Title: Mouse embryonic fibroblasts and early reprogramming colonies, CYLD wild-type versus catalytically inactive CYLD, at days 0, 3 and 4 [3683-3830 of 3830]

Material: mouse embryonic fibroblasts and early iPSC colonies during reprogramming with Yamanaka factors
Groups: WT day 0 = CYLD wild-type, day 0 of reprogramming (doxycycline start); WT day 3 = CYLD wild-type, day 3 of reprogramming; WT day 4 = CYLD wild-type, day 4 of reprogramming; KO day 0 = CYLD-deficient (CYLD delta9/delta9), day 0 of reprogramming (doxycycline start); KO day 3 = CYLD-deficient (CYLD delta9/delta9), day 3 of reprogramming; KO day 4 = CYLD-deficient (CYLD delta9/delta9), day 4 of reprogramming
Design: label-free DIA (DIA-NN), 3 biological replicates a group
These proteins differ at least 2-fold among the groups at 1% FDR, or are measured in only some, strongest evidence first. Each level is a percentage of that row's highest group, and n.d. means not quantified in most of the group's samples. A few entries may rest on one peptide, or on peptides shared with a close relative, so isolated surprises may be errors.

symbol,description,WT day 0,WT day 3,WT day 4,KO day 0,KO day 3,KO day 4
Lama4,Laminin subunit alpha-4,78,46,51,75,100,91
Rps24,Small ribosomal subunit protein eS24,70,100,75,49,63,57
Cdca7,Cell division cycle-associated protein 7,n.d.,45,n.d.,n.d.,70,100
Tom1,Target of Myb1 membrane trafficking protein,100,75,83,74,45,51
Map4k3,Mitogen-activated protein kinase kinase kinase kinase 3,44,79,100,47,49,41
Ppcs,Phosphopantothenate--cysteine ligase,50,73,100,n.d.,54,48
Rnasek,Ribonuclease kappa,53,50,59,81,100,91
Tmem177,Transmembrane protein 177,n.d.,56,49,n.d.,100,92
Abraxas1,BRCA1-A complex subunit Abraxas 1,49,100,89,89,96,88
Mpdz,Multiple PDZ domain protein,100,57,69,75,56,49
Tmppe,Transmembrane protein with metallophosphoesterase domain,49,60,66,85,100,95
Dnajb9,DnaJ homolog subfamily B member 9,60,46,46,100,81,65
Lamtor1,Ragulator complex protein LAMTOR1,100,57,50,67,70,57
Zfx,Zinc finger X-chromosomal protein,89,41,n.d.,100,53,86
Tsc2,Tuberin,65,97,100,45,55,49
Ntan1,Protein N-terminal asparagine amidohydrolase,77,98,100,n.d.,49,59
Cotl1,Coactosin-like protein,100,80,85,69,56,47
Slc9a6,Sodium/hydrogen exchanger 6,52,n.d.,n.d.,100,50,63
Abhd5,1-acylglycerol-3-phosphate O-acyltransferase ABHD5,46,73,87,47,78,100
Ppm1f,Protein phosphatase 1F,89,95,100,44,77,74
Apool,MICOS complex subunit Mic27,86,49,49,100,80,79
Dalrd3,DALR anticodon-binding domain-containing protein 3,47,100,85,59,57,62
Q8CDN1,Uncharacterized protein C3orf20 homolog,48,67,59,100,78,87
Rheb,GTP-binding protein Rheb,73,100,76,44,46,64
Slc25a19,Mitochondrial thiamine pyrophosphate carrier,n.d.,50,51,100,61,72
Ttf1,Transcription termination factor 1,45,51,68,84,81,100
Phf8,Histone lysine demethylase PHF8,100,70,58,71,46,57
Pde4dip,Myomegalin,87,100,87,87,44,59
Lpcat1,Lysophosphatidylcholine acyltransferase 1,81,48,50,100,64,74
Dcun1d5,DCN1-like protein 5,77,92,100,45,62,73
Tmem230,Transmembrane protein 230,50,45,50,60,85,100
Diablo,Diablo IAP-binding mitochondrial protein,n.d.,52,n.d.,47,100,79
Tbc1d20,TBC1 domain family member 20,72,100,80,78,42,44
Rnf121,E3 ubiquitin ligase Rnf121,90,48,59,100,96,88
Glul,Glutamine synthetase,83,93,100,44,54,68
Cct6b,T-complex protein 1 subunit zeta-2,68,90,100,46,73,72
Gabarapl2,Gamma-aminobutyric acid receptor-associated protein-like 2,74,69,100,77,62,45
Pccb,"Propionyl-CoA carboxylase beta chain, mitochondrial",95,47,53,100,81,81
Ggcx,Vitamin K-dependent gamma-carboxylase,96,46,54,100,75,67
Acot1/Acot2,Acyl-coenzyme A thioesterase 1,50,95,80,67,100,71
Eef1b,Elongation factor 1-beta,62,100,79,50,58,46
Cdkn2a,Tumor suppressor ARF,59,48,70,64,100,81
Slc4a7,Sodium bicarbonate cotransporter 3,46,88,80,82,95,100
Gfpt2,Glutamine--fructose-6-phosphate aminotransferase [isomerizing] 2,89,67,47,77,100,93
Zscan26,Zinc finger and SCAN domain-containing protein 26,73,73,95,49,61,100
Slco3a1,Solute carrier organic anion transporter family member 3A1,n.d.,n.d.,n.d.,100,45,43
Mef2a,Myocyte-specific enhancer factor 2A,81,100,91,n.d.,n.d.,43
Dusp14,Dual specificity protein phosphatase 14,70,51,100,n.d.,50,48
Alg3,"Dol-P-Man:Man(5)GlcNAc(2)-PP-Dol alpha-1,3-mannosyltransferase",59,56,48,76,87,100
Mmab,Corrinoid adenosyltransferase MMAB,80,43,43,100,74,58
Hspa2/Hspa8,Heat shock-related 70 kDa protein 2,47,100,93,71,70,70
Ttc7b,Tetratricopeptide repeat protein 7B,76,55,48,100,96,92
Lmbrd2,G-protein coupled receptor-associated protein LMBRD2,81,45,61,100,74,80
Rpap2,Putative RNA polymerase II subunit B1 CTD phosphatase Rpap2,87,88,100,69,50,69
Podxl,Podocalyxin,n.d.,49,86,n.d.,77,100
Aldh1l1,Cytosolic 10-formyltetrahydrofolate dehydrogenase,76,43,58,86,100,91
Arhgap5,Rho GTPase-activating protein 5,64,96,100,46,64,62
Nphp3,Nephrocystin-3,n.d.,100,69,n.d.,n.d.,48
Stx16,Syntaxin-16,69,46,57,100,79,93
Plekhf1,Pleckstrin homology domain-containing family F member 1,100,43,73,62,64,57
Mettl9,Protein-L-histidine N-pros-methyltransferase,100,79,64,95,54,47
Malsu1,Mitochondrial assembly of ribosomal large subunit protein 1,n.d.,61,80,44,76,100
Timmdc1,"Complex I assembly factor TIMMDC1, mitochondrial",67,47,75,50,88,100
Tprkb,EKC/KEOPS complex subunit Tprkb,69,97,100,46,75,77
Timm23,Mitochondrial import inner membrane translocase subunit Tim23,61,48,58,61,79,100
Fbxo11,F-box only protein 11,75,62,49,83,95,100
Alg2,"Alpha-1,3/1,6-mannosyltransferase ALG2",100,46,64,75,86,66
2310061I04Rik,RIKEN cDNA 2310061I04 gene,49,53,50,46,83,100
Pla2g6,85/88 kDa calcium-independent phospholipase A2,78,75,85,n.d.,44,100
Matn2,Matrilin-2,46,51,51,67,100,75
Kcnab3,Voltage-gated potassium channel subunit beta-3,n.d.,100,47,n.d.,n.d.,n.d.
Mrpl17,Large ribosomal subunit protein bL17m,61,53,48,49,100,92
Naa12,N-terminal amino-acid N(alpha)-acetyltransferase NatA,100,87,85,49,58,61
Eci2,Enoyl-CoA delta isomerase 2,71,46,55,85,100,88
Pex12,Peroxisome assembly protein 12,100,52,92,46,57,70
Tyw1,S-adenosyl-L-methionine-dependent tRNA 4-demethylwyosine synthase TYW1,48,69,75,82,96,100
Clptm1l,Lipid scramblase CLPTM1L,100,47,59,80,81,88
Nap1l1/Nap1l4,Nucleosome assembly protein 1-like 1,46,100,75,57,75,76
Tm9sf2,Transmembrane 9 superfamily member 2,91,50,62,100,90,79
Mgmt,Methylated-DNA--protein-cysteine methyltransferase,n.d.,93,100,46,65,67
Epc1,Enhancer of polycomb homolog 1,n.d.,48,48,100,59,98
Armc6,Armadillo repeat-containing protein 6,47,100,76,53,74,75
Hdac10,Polyamine deacetylase HDAC10,n.d.,100,92,n.d.,45,n.d.
Rab13,Ras-related protein Rab-13,46,n.d.,n.d.,100,65,47
Ctif,CBP80/20-dependent translation initiation factor,62,67,100,46,44,63
Noct,Nocturnin,76,46,62,55,90,100
Cnnm3/Cnnm4,Metal transporter CNNM3,63,50,62,100,74,68
Comtd1,Catechol O-methyltransferase domain-containing protein 1,n.d.,100,n.d.,79,85,57
Tesl1,Testin,91,52,100,45,53,60
Wdr13,WD repeat-containing protein 13,100,70,95,80,66,47
Aldh1b1,"Aldehyde dehydrogenase X, mitochondrial",n.d.,50,n.d.,66,100,79
Lrrc8e,Volume-regulated anion channel subunit LRRC8E,n.d.,49,100,n.d.,46,74
Dhrsx,Polyprenol dehydrogenase,48,51,n.d.,100,75,62
Rbck1,RanBP-type and C3HC4-type zinc finger-containing protein 1,76,71,100,n.d.,50,49
Tmem186,Transmembrane protein 186,52,66,81,50,83,100
Irs1,Insulin receptor substrate 1,100,48,77,91,51,n.d.
Gatb,"Glutamyl-tRNA(Gln) amidotransferase subunit B, mitochondrial",59,49,63,84,100,99
Osbpl1a,Oxysterol-binding protein-related protein 1,90,100,71,70,49,45
Eif2s3y,"Eukaryotic translation initiation factor 2 subunit 3, Y-linked",69,71,100,58,n.d.,42
Tspan31,Tetraspanin-31,81,47,46,100,68,61
Vwa8,von Willebrand factor A domain-containing protein 8,82,49,60,89,100,95
Osbpl9,Oxysterol-binding protein-related protein 9,54,98,100,49,54,59
Trappc12,Trafficking protein particle complex subunit 12,100,64,99,60,52,50
Akr1c14,3-alpha-hydroxysteroid dehydrogenase type 1,70,78,48,100,89,81
Chmp7,Charged multivesicular body protein 7,74,100,87,48,46,65
Osbpl6/Osbpl3,Oxysterol-binding protein-related protein 6,100,72,94,74,46,54
Ndc80,Kinetochore protein NDC80 homolog,72,100,81,47,65,72
Tpd52,Tumor protein D52,100,76,87,n.d.,45,51
Rlf,Rearranged L-myc fusion sequence,49,64,47,65,79,100
Fyn/Yes1,Tyrosine-protein kinase Fyn,47,50,67,48,100,86
Mrps31,Small ribosomal subunit protein mS31,65,46,56,61,90,100
Sema3a,Semaphorin-3A,100,n.d.,n.d.,48,n.d.,n.d.
Clp1,Polyribonucleotide 5'-hydroxyl-kinase Clp1,71,100,87,49,75,66
Ist1,IST1 homolog,47,94,100,58,68,71
Ank2,Ankyrin-2,84,93,100,48,83,57
Rnf149,E3 ubiquitin-protein ligase RNF149,56,48,50,100,78,87
Timm13,Mitochondrial import inner membrane translocase subunit Tim13,63,62,47,87,100,88
Uckl1,Uridine-cytidine kinase-like 1,100,58,62,82,63,47
Mitd1,MIT domain-containing protein 1,n.d.,47,68,n.d.,100,86
Slc30a9,"Proton-coupled zinc antiporter SLC30A9, mitochondrial",66,49,48,100,86,91
Eif2d,Eukaryotic translation initiation factor 2D,50,100,90,71,73,66
Hsd17b11,Estradiol 17-beta-dehydrogenase 11,49,53,56,100,84,74
Chchd4,Mitochondrial intermembrane space import and assembly protein 40,47,61,55,78,100,73
Cep164,Centrosomal protein of 164 kDa,63,100,79,52,48,49
Zfand2b,AN1-type zinc finger protein 2B,n.d.,100,74,n.d.,55,47
Spdl1,Protein Spindly,48,100,77,61,60,59
Srebf2,Sterol regulatory element-binding protein 2,48,59,74,100,94,80
Rpl37,Large ribosomal subunit protein eL37,79,100,66,62,50,61
Bri3bp,BRI3-binding protein,61,76,50,100,69,97
Surf1,Surfeit locus protein 1,61,50,73,76,83,100
Vps37d,Vacuolar protein sorting-associated protein 37D,87,52,52,100,62,50
Marcksl1,MARCKS-related protein,88,67,48,100,92,71
Esrp2,Epithelial splicing regulatory protein 2,n.d.,100,100,n.d.,50,63
Sufu,Suppressor of fused homolog,100,93,91,64,60,49
Pck2,"Phosphoenolpyruvate carboxykinase [GTP], mitochondrial",61,50,51,100,96,62
Hgsnat,Heparan-alpha-glucosaminide N-acetyltransferase,57,49,74,100,90,80
Rabac1,Prenylated Rab acceptor protein 1,100,55,49,83,70,68
Nsdhl,"Sterol-4-alpha-carboxylate 3-dehydrogenase, decarboxylating",79,49,59,100,65,58
Usp16,Ubiquitin carboxyl-terminal hydrolase 16,82,100,91,49,80,75
Recql4,ATP-dependent DNA helicase Q4,55,70,50,88,100,85
Snrpe,Small nuclear ribonucleoprotein E,100,40,53,n.d.,40,n.d.
Frem1,FRAS1-related extracellular matrix protein 1,n.d.,100,n.d.,n.d.,54,62
Bspry,B box and SPRY domain-containing protein,n.d.,79,100,n.d.,n.d.,61
Sox21,Transcription factor SOX-21,n.d.,45,49,n.d.,n.d.,100
Prune2,Protein prune homolog 2,56,100,76,n.d.,n.d.,52
Phka2,"Phosphorylase b kinase regulatory subunit alpha, liver isoform",100,n.d.,75,n.d.,n.d.,n.d.
Znrd2,Protein ZNRD2,n.d.,100,75,n.d.,76,68
Cdcp1,CUB domain-containing protein 1,n.d.,85,95,n.d.,81,100